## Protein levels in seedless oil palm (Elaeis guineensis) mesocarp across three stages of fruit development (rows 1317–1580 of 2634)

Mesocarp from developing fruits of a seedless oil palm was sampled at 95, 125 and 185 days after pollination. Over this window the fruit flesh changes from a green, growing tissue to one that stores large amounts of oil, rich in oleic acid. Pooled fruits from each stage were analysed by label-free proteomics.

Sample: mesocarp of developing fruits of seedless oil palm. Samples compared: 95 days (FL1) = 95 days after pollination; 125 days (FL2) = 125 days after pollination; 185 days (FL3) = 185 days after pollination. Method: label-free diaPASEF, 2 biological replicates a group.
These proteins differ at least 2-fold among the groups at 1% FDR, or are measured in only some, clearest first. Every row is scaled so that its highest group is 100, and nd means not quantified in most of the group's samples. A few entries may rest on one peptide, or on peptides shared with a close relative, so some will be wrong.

| id | protein | 95 days (FL1) | 125 days (FL2) | 185 days (FL3) |
| --- | --- | --- | --- | --- |
| ncbi_105040171 | XP_010914879.1 adenine nucleotide transporter BT1, chloroplastic/mitochondrial | nd | 25 | 100 |
| ncbi_105044760 | XP_029120312.1 probable staphylococcal-like nuclease CAN1 isoform X1 | nd | 25 | 100 |
| ncbi_105045667 | XP_010922333.1 protein TRIGALACTOSYLDIACYLGLYCEROL 2, chloroplastic | 39 | 35 | 100 |
| ncbi_105059842 | XP_010941603.1 probable LRR receptor-like serine/threonine-protein kinase At1g56130 isoform X1 | 100 | 61 | 33 |
| ncbi_105048920 | XP_010926710.1 LOW QUALITY PROTEIN: 60S ribosomal protein L17 | 100 | 41 | 38 |
| ncbi_105051630 | XP_019708186.1 endochitinase EP3 | 100 | 75 | 25 |
| ncbi_105060558 | XP_010942627.1 uncharacterized protein LOC105060558 | 84 | 28 | 100 |
| ncbi_105059585 | XP_010941227.1 mannose-1-phosphate guanylyltransferase 1 | 34 | 95 | 100 |
| ncbi_105044468 | XP_010920685.1 2-oxoglutarate dehydrogenase, mitochondrial | 39 | 58 | 100 |
| ncbi_105045280 | XP_010921812.1 40S ribosomal protein S21 | 100 | 78 | 39 |
| ncbi_105044285 | XP_010920408.1 60S ribosomal protein L12 | 100 | 80 | 39 |
| ncbi_109505272 | XP_019703281.2 cytochrome c oxidase assembly factor 5 | 33 | nd | 100 |
| ncbi_105045140 | XP_010921602.1 60S ribosomal protein L19-3 | 100 | 35 | 39 |
| ncbi_105048331 | XP_010925924.1 putative ubiquitin-conjugating enzyme E2 38 | 100 | 57 | 27 |
| ncbi_105055788 | XP_010936080.1 bifunctional TH2 protein, mitochondrial | 39 | 33 | 100 |
| ncbi_105035730 | XP_010909702.1 AT-hook motif nuclear-localized protein 1 | 100 | 35 | 39 |
| ncbi_105042287 | XP_010917723.1 cysteine synthase | 39 | 75 | 100 |
| ncbi_105054276 | XP_010934070.2 LOW QUALITY PROTEIN: ribosome-binding factor PSRP1, chloroplastic | 100 | 40 | 31 |
| ncbi_105040850 | XP_010915872.1 bark storage protein A | 100 | 70 | 38 |
| ncbi_105039426 | XP_010913861.1 cinnamoyl-CoA reductase 1 | 100 | 86 | 37 |
| ncbi_105050656 | XP_010929064.1 D-aminoacyl-tRNA deacylase isoform X1 | nd | 29 | 100 |
| ncbi_105054866 | XP_010934793.1 beta-amylase 2, chloroplastic isoform X1 | nd | 31 | 100 |
| ncbi_105032641 | XP_010905438.1 nitrate regulatory gene2 protein | 57 | 100 | 29 |
| ncbi_105058582 | XP_010939848.1 alanine aminotransferase 2 isoform X1 | 36 | 65 | 100 |
| ncbi_105056093 | XP_010936473.1 glycine-rich RNA-binding protein 2, mitochondrial isoform X1 | 91 | 100 | 33 |
| ncbi_105060351 | XP_010942321.1 respiratory burst oxidase homolog protein C | 100 | 84 | 28 |
| ncbi_105058142 | XP_010939264.1 acidic leucine-rich nuclear phosphoprotein 32-related protein 1 | nd | 100 | 31 |
| ncbi_105041040 | XP_010916133.1 ribonuclease 3-like protein 3 isoform X1 | nd | 32 | 100 |
| ncbi_105047039 | XP_010924125.1 DNA-binding protein DDB_G0278111 | 100 | 43 | 33 |
| ncbi_105054280 | XP_010934074.1 phosphoglucomutase, chloroplastic | 100 | 81 | 40 |
| ncbi_105040423 | XP_010915235.1 histone deacetylase 2 isoform X1 | 59 | 100 | 39 |
| ncbi_105048476 | XP_010926083.1 G-type lectin S-receptor-like serine/threonine-protein kinase At1g34300 | 100 | 64 | 29 |
| ncbi_105041954 | XP_010917331.1 protein FATTY ACID EXPORT 2, chloroplastic | 38 | 32 | 100 |
| ncbi_105050475 | XP_010928813.1 probable plastid-lipid-associated protein 13, chloroplastic | 40 | 92 | 100 |
| ncbi_105033079 | XP_010906035.1 40S ribosomal protein S15 | 100 | 72 | 40 |
| ncbi_105049301 | XP_010927211.1 UDP-sugar pyrophosphorylase | 29 | 36 | 100 |
| ncbi_105049208 | XP_010927081.1 myosin-9 | 40 | 92 | 100 |
| ncbi_105054083 | XP_010933787.1 cytochrome b5 | 42 | 35 | 100 |
| ncbi_105054395 | XP_029123560.1 carbon catabolite repressor protein 4 homolog 1 isoform X1 | 29 | 65 | 100 |
| ncbi_105046914 | XP_010923979.1 sulfhydryl oxidase 2 isoform X1 | nd | 34 | 100 |
| ncbi_105048624 | XP_010926288.1 ras-related protein RABH1e | 50 | 40 | 100 |
| ncbi_105051082 | XP_010929665.1 light-regulated protein, chloroplastic | 100 | 27 | nd |
| ncbi_105041633 | XP_010916902.1 acyl-coenzyme A oxidase 2, peroxisomal | 32 | 43 | 100 |
| ncbi_105042950 | XP_010918669.1 uncharacterized protein LOC105042950 | nd | 30 | 100 |
| ncbi_105047922 | XP_010925360.1 mitochondrial outer membrane protein porin 1 | 45 | 100 | 40 |
| ncbi_105036110 | XP_010910152.2 LOW QUALITY PROTEIN: vesicle-associated membrane protein 721 | 36 | 47 | 100 |
| ncbi_105041902 | XP_010917271.1 glutamate decarboxylase | 100 | 42 | 39 |
| ncbi_105046742 | XP_010923735.1 ras-related protein Rab5A | 38 | 28 | 100 |
| ncbi_105045414 | XP_010921986.1 endonuclease 1 | nd | 31 | 100 |
| ncbi_105043933 | XP_010919963.1 uncharacterized protein LOC105043933 | 100 | 28 | 29 |
| ncbi_105048529 | XP_019703269.1 50S ribosomal protein L31, chloroplastic | 100 | 35 | 27 |
| ncbi_105054820 | XP_010934716.1 K(+) efflux antiporter 2, chloroplastic | 36 | 63 | 100 |
| ncbi_105057576 | XP_010938522.1 iron-sulfur assembly protein IscA-like 2, mitochondrial | 100 | 78 | 39 |
| ncbi_105056934 | XP_010937618.1 triosephosphate isomerase, cytosolic | 100 | 76 | 40 |
| ncbi_105044666 | XP_010920944.1 L-ascorbate peroxidase, cytosolic | 100 | 71 | 35 |
| ncbi_105038874 | XP_010913093.1 serine hydroxymethyltransferase 4 | 38 | 58 | 100 |
| ncbi_105042560 | XP_010918136.1 aconitate hydratase, cytoplasmic | 37 | 61 | 100 |
| ncbi_105049876 | XP_010927959.1 nucleoid-associated protein At2g24020, chloroplastic | 41 | 38 | 100 |
| ncbi_105057354 | XP_010938262.1 LOW QUALITY PROTEIN: probable glutamyl endopeptidase, chloroplastic | 33 | 63 | 100 |
| ncbi_105048926 | XP_010926723.1 uridine kinase-like protein 1, chloroplastic | 31 | 67 | 100 |
| ncbi_105055443 | XP_010935556.1 E3 ubiquitin-protein ligase RING1-like | 38 | 100 | 57 |
| ncbi_105039821 | XP_010914406.1 bifunctional 3-dehydroquinate dehydratase/shikimate dehydrogenase, chloroplastic isoform X1 | 53 | 36 | 100 |
| ncbi_105060172 | XP_010942082.1 ABC transporter C family member 13 isoform X1 | nd | 100 | 28 |
| ncbi_105055595 | XP_010935762.1 deoxyhypusine hydroxylase-B | 33 | 70 | 100 |
| ncbi_105038878 | XP_010913096.3 heat stress transcription factor A-5 | 100 | 28 | 48 |
| ncbi_105047891 | XP_010925314.1 46 kDa FK506-binding nuclear protein isoform X1 | 100 | 75 | 35 |
| ncbi_105038660 | XP_010912836.1 uncharacterized protein LOC105038660 isoform X1 | 100 | 76 | 35 |
| ncbi_105040036 | XP_010914719.1 peroxidase 5 | 100 | 39 | 69 |
| ncbi_105057194 | XP_010937996.2 alpha-galactosidase 3 isoform X1 | 100 | 82 | 35 |
| ncbi_105045643 | XP_010922296.1 uncharacterized protein At2g37660, chloroplastic | 82 | 100 | 40 |
| ncbi_105058713 | XP_010940035.1 uncharacterized protein LOC105058713 | 100 | 58 | 27 |
| ncbi_105045344 | XP_010921891.1 glucan endo-1,3-beta-glucosidase | 46 | 100 | 39 |
| ncbi_105056530 | XP_010937053.1 sulfite reductase [ferredoxin], chloroplastic | 33 | 44 | 100 |
| ncbi_105044816 | XP_010921140.1 protein ACTIVITY OF BC1 COMPLEX KINASE 3, chloroplastic | 35 | 75 | 100 |
| ncbi_105056693 | XP_010937293.1 20 kDa chaperonin, chloroplastic | 100 | 37 | 52 |
| ncbi_105057485 | XP_019710414.1 thiamine pyrophosphokinase 1 isoform X1 | 32 | 48 | 100 |
| ncbi_105056957 | XP_010937652.1 guanosine nucleotide diphosphate dissociation inhibitor At5g09550 | 27 | 100 | 82 |
| ncbi_105035694 | XP_010909645.1 sulfoquinovosyl transferase SQD2 isoform X1 | nd | 30 | 100 |
| ncbi_105039451 | XP_010913902.1 zinc finger CCCH domain-containing protein 31 | 100 | 53 | 36 |
| ncbi_105044141 | XP_010920241.1 calcium-dependent protein kinase 18 isoform X1 | 100 | 36 | nd |
| ncbi_105041765 | XP_010917089.1 protein BOBBER 1 | 100 | 61 | 39 |
| ncbi_105032167 | XP_010904836.1 gibberellin receptor GID1C | 35 | 100 | 79 |
| ncbi_105047185 | XP_010924300.1 pterin-4-alpha-carbinolamine dehydratase 2, mitochondrial isoform X1 | 30 | 72 | 100 |
| ncbi_105051760 | XP_010930654.1 SAL1 phosphatase | 100 | 73 | 40 |
| ncbi_105058279 | XP_019710654.1 LOW QUALITY PROTEIN: flavonol 3-sulfotransferase-like | 28 | 70 | 100 |
| ncbi_105057079 | XP_010937832.1 serine carboxypeptidase-like 27 | 100 | 95 | 37 |
| ncbi_105038379 | XP_010912470.1 uncharacterized protein LOC105038379 | 44 | 36 | 100 |
| ncbi_105046968 | XP_029120955.1 frataxin, mitochondrial isoform X1 | 100 | 74 | 40 |
| ncbi_105047915 | XP_010925351.1 protein SLOW GREEN 1, chloroplastic | 38 | 48 | 100 |
| ncbi_105059650 | XP_010941332.1 mediator of RNA polymerase II transcription subunit 4 | 100 | 36 | 32 |
| ncbi_105052267 | XP_010931328.1 cationic peroxidase 1 | nd | 27 | 100 |
| ncbi_105053624 | XP_010933173.1 uncharacterized protein LOC105053624 | 57 | 38 | 100 |
| ncbi_105053926 | XP_010933566.1 pentatricopeptide repeat-containing protein At1g02150 | nd | 34 | 100 |
| ncbi_105045419 | XP_010921993.1 uncharacterized protein LOC105045419 isoform X1 | 35 | 38 | 100 |
| ncbi_105040160 | XP_010914866.1 2-alkenal reductase (NADP(+)-dependent) isoform X1 | 34 | 100 | 74 |
| ncbi_105057059 | XP_010937800.1 probable beta-1,4-xylosyltransferase IRX9 | nd | 100 | 36 |
| ncbi_105038292 | XP_010912358.1 uncharacterized protein LOC105038292 isoform X1 | nd | 100 | 38 |
| ncbi_105034082 | XP_010907407.1 metal tolerance protein 1 | 100 | 64 | 30 |
| ncbi_105033345 | XP_010906407.1 probable carboxylesterase 17 | 100 | 42 | 29 |
| ncbi_105053480 | XP_010932966.1 ubiquitin carboxyl-terminal hydrolase 12 isoform X1 | 30 | 73 | 100 |
| ncbi_105039309 | XP_019703774.1 calcium-transporting ATPase 5, plasma membrane-type isoform X1 | 44 | 31 | 100 |
| ncbi_105044283 | XP_010920405.1 aquaporin PIP2-4 isoform X1 | 100 | 47 | 35 |
| ncbi_105051320 | XP_010910627.2 CBBY-like protein | 100 | 64 | 34 |
| ncbi_105053768 | XP_010933350.2 LOW QUALITY PROTEIN: CO(2)-response secreted protease | 100 | 53 | 32 |
| ncbi_105034564 | XP_010908075.2 syntaxin-22 | 30 | 52 | 100 |
| ncbi_105049260 | XP_010927156.1 SUMO-conjugating enzyme SCE1 | 52 | 100 | 30 |
| ncbi_105042889 | XP_010918554.1 AT-hook motif nuclear-localized protein 9 | 100 | 48 | 34 |
| ncbi_105044588 | XP_010920826.1 acyl-coenzyme A oxidase 4, peroxisomal | 42 | 27 | 100 |
| ncbi_105042823 | XP_010918463.1 LOW QUALITY PROTEIN: vacuolar-sorting protein BRO1 | 40 | 68 | 100 |
| ncbi_105049942 | XP_010928051.1 calcineurin B-like protein 3 isoform X1 | 100 | 37 | 36 |
| ncbi_105058027 | XP_010939095.1 uncharacterized protein LOC105058027 | 100 | 43 | 34 |
| ncbi_105050503 | XP_010928854.1 60S ribosomal protein L31 | 100 | 70 | 31 |
| ncbi_105032991 | XP_010905904.3 protein DETOXIFICATION 29 isoform X1 | nd | 31 | 100 |
| ncbi_105033576 | XP_010906738.1 zinc finger CCCH domain-containing protein 55 isoform X1 | 100 | 43 | 30 |
| ncbi_105038335 | XP_010912406.1 actin-101 | 41 | 75 | 100 |
| ncbi_105055754 | XP_010936021.1 cytochrome c1-2, heme protein, mitochondrial | 29 | 44 | 100 |
| ncbi_105032937 | XP_010905844.1 uncharacterized protein LOC105032937 | 100 | 75 | 37 |
| ncbi_105043450 | XP_010919299.1 plant UBX domain-containing protein 10 | 36 | 67 | 100 |
| ncbi_105045269 | XP_010921791.1 lysine-specific demethylase JMJ25 isoform X1 | 38 | 100 | 72 |
| ncbi_105047069 | XP_010924162.1 uncharacterized protein LOC105047069 isoform X1 | 100 | 63 | 37 |
| ncbi_105060291 | XP_010942241.1 transcription initiation factor IIA subunit 2 | 100 | 68 | 34 |
| ncbi_105042772 | XP_010918395.1 far upstream element-binding protein 3 | 100 | 85 | 41 |
| ncbi_105032726 | XP_010905557.1 vesicle-associated protein 4-1 | 100 | 61 | 33 |
| ncbi_105057001 | XP_010937720.1 probable glutathione S-transferase DHAR1, cytosolic, partial | 99 | 100 | 38 |
| ncbi_105047095 | XP_010924201.1 protein decapping 5 isoform X1 | 100 | 69 | 35 |
| ncbi_105047317 | XP_010924497.1 far upstream element-binding protein 1 | 100 | 63 | 40 |
| ncbi_105033796 | XP_010907017.1 glycerol kinase | 74 | 100 | 34 |
| ncbi_105043392 | XP_010919221.1 xyloglucan endotransglucosylase/hydrolase protein 31 | 100 | 28 | 39 |
| ncbi_105032429 | XP_010905183.1 transmembrane protein 184C | 29 | 35 | 100 |
| ncbi_105044621 | XP_010920877.1 protein transport protein Sec61 subunit beta | 100 | 37 | 43 |
| ncbi_105045684 | XP_010922351.1 KIN17-like protein | 100 | 46 | 27 |
| ncbi_105046522 | XP_010923429.2 sulfite reductase [ferredoxin], chloroplastic | 41 | 43 | 100 |
| ncbi_105046115 | XP_010922923.1 ADP-ribosylation factor 2 isoform X1 | 45 | 39 | 100 |
| ncbi_105052969 | XP_010932259.1 uncharacterized protein At3g49055 | 35 | 97 | 100 |
| ncbi_105056588 | XP_010937141.2 beta-galactosidase 8 | 78 | 29 | 100 |
| ncbi_105056313 | XP_010936771.1 acetyl-CoA acetyltransferase, cytosolic 1 | 41 | 81 | 100 |
| ncbi_105048964 | XP_010926768.1 mitochondrial import inner membrane translocase subunit TIM8 | 100 | 64 | 39 |
| ncbi_105049611 | XP_010927630.2 uncharacterized protein LOC105049611 | 48 | 34 | 100 |
| ncbi_105041322 | XP_010916550.1 transmembrane protein 87B | 34 | 32 | 100 |
| ncbi_105057134 | XP_010937915.1 importin subunit beta-1 | nd | 35 | 100 |
| ncbi_105036327 | XP_010910401.1 uncharacterized protein LOC105036327 | 39 | 38 | 100 |
| ncbi_105034301 | XP_010907696.1 uncharacterized protein LOC105034301 isoform X1 | 100 | 95 | 36 |
| ncbi_105047091 | XP_010924192.1 protein transport protein Sec24-like At3g07100 | 32 | 51 | 100 |
| ncbi_105059813 | XP_010941563.1 probable alpha-glucosidase Os06g0675700 | 76 | 100 | 38 |
| ncbi_105036113 | XP_010910156.1 putative hydrolase C777.06c | nd | 33 | 100 |
| ncbi_105048932 | XP_010926735.1 probable inactive ATP-dependent zinc metalloprotease FTSHI 5, chloroplastic | 35 | 50 | 100 |
| ncbi_105043728 | XP_010919697.1 LOW QUALITY PROTEIN: 3-isopropylmalate dehydratase small subunit 3-like | 36 | 59 | 100 |
| ncbi_105054574 | XP_010934410.2 uncharacterized protein LOC105054574 isoform X1 | 100 | 56 | 38 |
| ncbi_105058482 | XP_010939771.1 LOW QUALITY PROTEIN: cytidine deaminase 1-like | 37 | 48 | 100 |
| ncbi_105038211 | XP_010912239.1 fructose-bisphosphate aldolase 1, cytoplasmic | 100 | 85 | 37 |
| ncbi_105048938 | XP_010926744.1 uncharacterized protein LOC105048938 | 54 | 32 | 100 |
| ncbi_105042038 | XP_029119459.1 probable nucleoredoxin 1 | 81 | 39 | 100 |
| ncbi_105033123 | XP_010906089.1 ATP-dependent Clp protease adapter protein CLPS1, chloroplastic | 100 | 99 | 33 |
| ncbi_105059638 | XP_010941315.1 synaptotagmin-2-like | 47 | 29 | 100 |
| ncbi_105052081 | XP_010931086.1 uncharacterized protein LOC105052081 | 100 | 60 | 36 |
| ncbi_105052394 | XP_010931491.1 ABSCISIC ACID-INSENSITIVE 5-like protein 2 | 100 | 36 | nd |
| ncbi_105041680 | XP_010916974.1 putative MYST-like histone acetyltransferase 1 isoform X1 | 100 | 92 | 33 |
| ncbi_105051739 | XP_010930630.1 probable pectinesterase/pectinesterase inhibitor 51 | 100 | 31 | 87 |
| ncbi_105056095 | XP_010936478.1 ATP-dependent zinc metalloprotease FTSH 12, chloroplastic isoform X1 | nd | 35 | 100 |
| ncbi_105033439 | XP_010906556.1 polyadenylate-binding protein 2 isoform X1 | 94 | 100 | 40 |
| ncbi_105048919 | XP_010926709.1 endoplasmic reticulum metallopeptidase 1 | 31 | 38 | 100 |
| ncbi_105054748 | XP_029123661.1 importin-5 isoform X1 | 34 | 45 | 100 |
| ncbi_105038337 | XP_010912410.1 VAMP-like protein YKT61 | 34 | 30 | 100 |
| ncbi_105045179 | XP_010921653.1 uncharacterized protein LOC105045179 | 41 | 32 | 100 |
| ncbi_105039260 | XP_010913651.1 uncharacterized protein LOC105039260 | 100 | 39 | 30 |
| ncbi_105052526 | XP_010931659.1 60S ribosomal protein L22-2 | 100 | 67 | 41 |
| ncbi_105039684 | XP_010914230.1 uncharacterized protein LOC105039684 isoform X1 | 38 | 61 | 100 |
| ncbi_105056191 | XP_010936606.1 putative MO25-like protein At5g47540 | 26 | 43 | 100 |
| ncbi_105050476 | XP_010928814.1 11 kDa late embryogenesis abundant protein | nd | 34 | 100 |
| ncbi_105035168 | XP_010908919.1 probable sodium/metabolite cotransporter BASS5, chloroplastic | 46 | 30 | 100 |
| ncbi_105058894 | XP_010940259.1 phytoene synthase 2, chloroplastic | nd | 34 | 100 |
| ncbi_105056523 | XP_010937044.1 exocyst complex component SEC6 | 36 | 52 | 100 |
| ncbi_105060011 | XP_010941862.1 protein DMR6-LIKE OXYGENASE 2 | 93 | 100 | 33 |
| ncbi_105040587 | XP_010915478.1 60S ribosomal protein L11 | 100 | 41 | 59 |
| ncbi_105059868 | XP_010941652.2 style cell-cycle inhibitor 1-A isoform X1 | 91 | 100 | 37 |
| ncbi_105043617 | XP_010919522.1 NADH dehydrogenase [ubiquinone] 1 beta subcomplex subunit 8, mitochondrial | 100 | 58 | 36 |
| ncbi_105039320 | XP_010913737.1 uncharacterized protein LOC105039320 | 49 | 36 | 100 |
| ncbi_105058197 | XP_010939356.1 protein Asterix | 100 | 38 | 29 |
| ncbi_105043174 | XP_010918922.1 ras-related protein RABC2a isoform X1 | nd | 27 | 100 |
| ncbi_105044723 | XP_010921048.1 uncharacterized protein LOC105044723 isoform X1 | 35 | 44 | 100 |
| ncbi_105032475 | XP_029116865.1 LOW QUALITY PROTEIN: coiled-coil domain-containing protein 124-like | 100 | 69 | 36 |
| ncbi_105043690 | XP_019705836.1 expansin-B5 | 100 | 30 | 33 |
| ncbi_105056859 | XP_010937494.1 uncharacterized protein LOC105056859 | 100 | 48 | 30 |
| ncbi_12079433 | YP_006073148.1 hypothetical protein RF2 | nd | 34 | 100 |
| ncbi_105049282 | XP_019707469.1 L-arabinokinase isoform X1 | 37 | 77 | 100 |
| ncbi_105058668 | XP_010939968.1 transmembrane 9 superfamily member 3 | nd | 100 | 39 |
| ncbi_105052320 | XP_010931394.1 26S proteasome regulatory subunit 6B homolog | 29 | 79 | 100 |
| ncbi_105060026 | XP_010941897.1 allene oxide synthase 1, chloroplastic | 54 | 36 | 100 |
| ncbi_105050383 | NP_001291355.1 probable homogentisate phytyltransferase 1, chloroplastic | 27 | 32 | 100 |
| ncbi_105058025 | XP_010939091.1 aspartic proteinase-like protein 2 isoform X1 | 30 | 52 | 100 |
| ncbi_105049057 | XP_010926894.1 protein PAT1 homolog 1 | 52 | 33 | 100 |
| ncbi_105054141 | XP_010933883.1 protein COFACTOR ASSEMBLY OF COMPLEX C SUBUNIT B CCB2, chloroplastic isoform X1 | 47 | 36 | 100 |
| ncbi_105047501 | XP_010924741.1 uncharacterized protein LOC105047501 | 100 | 52 | 26 |
| ncbi_105037578 | XP_010911525.3 protein IN2-1 homolog B isoform X1 | 100 | 87 | 42 |
| ncbi_105032612 | XP_010905399.2 LOW QUALITY PROTEIN: aldehyde oxidase GLOX | nd | 29 | 100 |
| ncbi_105045863 | XP_010922590.1 mRNA turnover protein 4 homolog | 26 | 100 | 53 |
| ncbi_105034593 | XP_010908105.1 tubulin beta-2 chain | 42 | 96 | 100 |
| ncbi_105043377 | XP_019705619.1 SPX domain-containing membrane protein OsI_17046 | 27 | 37 | 100 |
| ncbi_105034076 | XP_010907402.1 plasmodesmata-located protein 6 | 100 | 59 | 37 |
| ncbi_105047031 | XP_010924114.1 AP-1 complex subunit mu-2 | nd | 29 | 100 |
| ncbi_105047843 | XP_010925249.1 cytochrome c oxidase subunit 5b-2, mitochondrial | 100 | 60 | 41 |
| ncbi_105046736 | XP_010923727.1 uncharacterized protein LOC105046736 isoform X1 | 100 | 64 | 37 |
| ncbi_105035643 | XP_010909565.1 nucleobase-ascorbate transporter 12 | 100 | 75 | 36 |
| ncbi_105057905 | XP_010938926.1 NADH--cytochrome b5 reductase 1 | 34 | 47 | 100 |
| ncbi_105035480 | XP_010909351.2 protein CHLOROPLAST ENHANCING STRESS TOLERANCE, chloroplastic | 100 | 86 | 29 |
| ncbi_105058937 | XP_010940324.1 delta(24)-sterol reductase | 51 | 38 | 100 |
| ncbi_105055062 | XP_019702016.1 aminopeptidase P2 isoform X1 | 35 | 69 | 100 |
| ncbi_105050239 | XP_010928487.1 60S ribosomal protein L31 | 100 | 59 | 35 |
| ncbi_105045006 | XP_010921453.2 ATP-citrate synthase beta chain protein 1 | 49 | 39 | 100 |
| ncbi_105039650 | XP_010914167.1 U4/U6 small nuclear ribonucleoprotein Prp31 homolog | nd | 39 | 100 |
| ncbi_105052166 | XP_010931186.1 putative receptor protein kinase ZmPK1 | 100 | 34 | nd |
| ncbi_105046592 | XP_010923533.1 probable ribose-5-phosphate isomerase 3, chloroplastic | 59 | 41 | 100 |
| ncbi_105034180 | XP_010907534.1 transmembrane protein 256 homolog | 53 | 36 | 100 |
| ncbi_105034552 | XP_010908066.1 fatty acid amide hydrolase isoform X1 | nd | 37 | 100 |
| ncbi_105050563 | XP_029122197.1 proliferating cell nuclear antigen | 100 | 81 | 39 |
| ncbi_105056876 | XP_019710108.1 probable beta-D-xylosidase 7 | 100 | 54 | 42 |
| ncbi_105054742 | XP_010934628.1 heat shock protein 83 | 100 | 81 | 40 |
| ncbi_105043035 | XP_010918744.1 uncharacterized protein LOC105043035 | 100 | 50 | 34 |
| ncbi_105042230 | XP_010917651.1 sec-independent protein translocase protein TATA, chloroplastic isoform X1 | 100 | 60 | 39 |
| ncbi_105058722 | XP_010940044.1 40S ribosomal protein S18 | 100 | 65 | 31 |
| ncbi_105049284 | XP_010927188.1 isoamylase 1, chloroplastic | nd | 35 | 100 |
| ncbi_105033083 | XP_010906039.1 histone H1 | 100 | 48 | 40 |
| ncbi_105045051 | XP_010921549.1 MAPK kinase substrate protein At1g80180 | 100 | 33 | nd |
| ncbi_105050291 | XP_010928553.1 NLR family CARD domain-containing protein 3 isoform X1 | 49 | 40 | 100 |
| ncbi_105048332 | XP_010925925.1 60S ribosomal protein L27-3 | 100 | 39 | 73 |
| ncbi_105055064 | XP_010935072.1 PI-PLC X-box domain-containing protein DDB_G0293730 | 58 | 41 | 100 |
| ncbi_105060184 | XP_010942096.1 cinnamoyl-CoA reductase 1 | 100 | 37 | nd |
| ncbi_105034371 | XP_010907806.1 D-xylose-proton symporter-like 3, chloroplastic | 38 | 35 | 100 |
| ncbi_105042254 | XP_010917690.1 glutathione S-transferase U17 | 100 | 54 | 38 |
| ncbi_105047033 | XP_010924117.1 uncharacterized protein LOC105047033 isoform X1 | 50 | 35 | 100 |
| ncbi_105044338 | XP_010920495.1 putative receptor protein kinase ZmPK1 | 67 | 100 | 37 |
| ncbi_105056718 | XP_010937328.1 probable lipoxygenase 6 | 55 | 35 | 100 |
| ncbi_105043967 | XP_010920026.1 LOW QUALITY PROTEIN: 26S proteasome non-ATPase regulatory subunit 13 homolog B | 38 | 52 | 100 |
| ncbi_105044364 | XP_010920530.1 hsp70-binding protein 1 isoform X1 | 34 | 42 | 100 |
| ncbi_105033313 | XP_019702168.1 LOW QUALITY PROTEIN: protein RETICULATA-RELATED 3, chloroplastic-like | 31 | 30 | 100 |
| ncbi_105043202 | XP_029119853.1 uncharacterized protein LOC105043202 isoform X1 | nd | 33 | 100 |
| ncbi_105061124 | XP_010943386.1 protein METHYLENE BLUE SENSITIVITY 1 | 100 | 29 | nd |
| ncbi_105054846 | XP_010934764.1 tubulin beta chain | 40 | 92 | 100 |
| ncbi_105046670 | XP_010923629.1 protein SPIRAL1-like 1 | 99 | 100 | 33 |
| ncbi_105055389 | XP_010935479.1 probable cytosolic oligopeptidase A | 38 | 81 | 100 |
| ncbi_105040952 | XP_010916021.1 triose phosphate/phosphate translocator, chloroplastic | 28 | 30 | 100 |
| ncbi_105038042 | XP_010912029.1 PI-PLC X domain-containing protein At5g67130 isoform X1 | 100 | 67 | 39 |
| ncbi_105042708 | XP_010918305.1 small heat shock protein, chloroplastic | 39 | 100 | nd |
| ncbi_105046462 | XP_010923361.1 tubulin alpha-3 chain | 39 | 87 | 100 |
| ncbi_105053194 | XP_010932578.1 uncharacterized protein LOC105053194 | 100 | 71 | 31 |
| ncbi_105056221 | XP_029123718.1 ribose-phosphate pyrophosphokinase 4 isoform X1 | 56 | 35 | 100 |
| ncbi_105033452 | XP_010906578.1 PTI1-like tyrosine-protein kinase At3g15890 | 29 | 100 | 73 |
| ncbi_105056704 | XP_010937310.1 3beta-hydroxysteroid-dehydrogenase/decarboxylase | 37 | 50 | 100 |
| ncbi_105046908 | XP_010923961.1 60S ribosomal protein L44 | 100 | 62 | 35 |
| ncbi_105044587 | XP_010921576.1 coatomer subunit beta'-1 isoform X1 | 39 | 46 | 100 |
| ncbi_105060331 | XP_010942296.1 imidazole glycerol phosphate synthase hisHF, chloroplastic | 37 | 44 | 100 |
| ncbi_105039053 | XP_010913331.1 probable sucrose-phosphate synthase 1 isoform X1 | 33 | 90 | 100 |
| ncbi_105035492 | XP_010909367.1 dnaJ protein ERDJ2 | 40 | 65 | 100 |
| ncbi_105048191 | XP_019707288.1 protein HEADING DATE 3A isoform X1 | 35 | 36 | 100 |
| ncbi_105053658 | XP_010933211.3 photosystem II reaction center PSB28 protein, chloroplastic | 100 | 55 | 34 |
| ncbi_105038012 | XP_010911978.1 sm-like protein LSM3B isoform X1 | 100 | 53 | 30 |
| ncbi_105042087 | XP_010917483.1 LOW QUALITY PROTEIN: subtilisin-like protease SBT1.4 | 100 | 38 | 54 |
| ncbi_105057021 | XP_010937753.1 uncharacterized protein LOC105057021 isoform X1 | 68 | 100 | 39 |
| ncbi_105054818 | XP_010934712.1 uncharacterized protein LOC105054818 isoform X1 | 93 | 100 | 28 |
| ncbi_105037409 | XP_010911380.1 enoyl-CoA delta isomerase 1, peroxisomal | nd | 35 | 100 |
| ncbi_105061050 | XP_019701498.1 NOI-like protein | 100 | 89 | 32 |
| ncbi_105032440 | XP_010905197.1 SNF1-related protein kinase regulatory subunit gamma-1 | 100 | 64 | 41 |
| ncbi_105056924 | XP_010937598.1 oxysterol-binding protein-related protein 3C isoform X1 | 40 | 62 | 100 |
| ncbi_105049102 | XP_010926963.1 mitochondrial fission 1 protein A | 37 | 42 | 100 |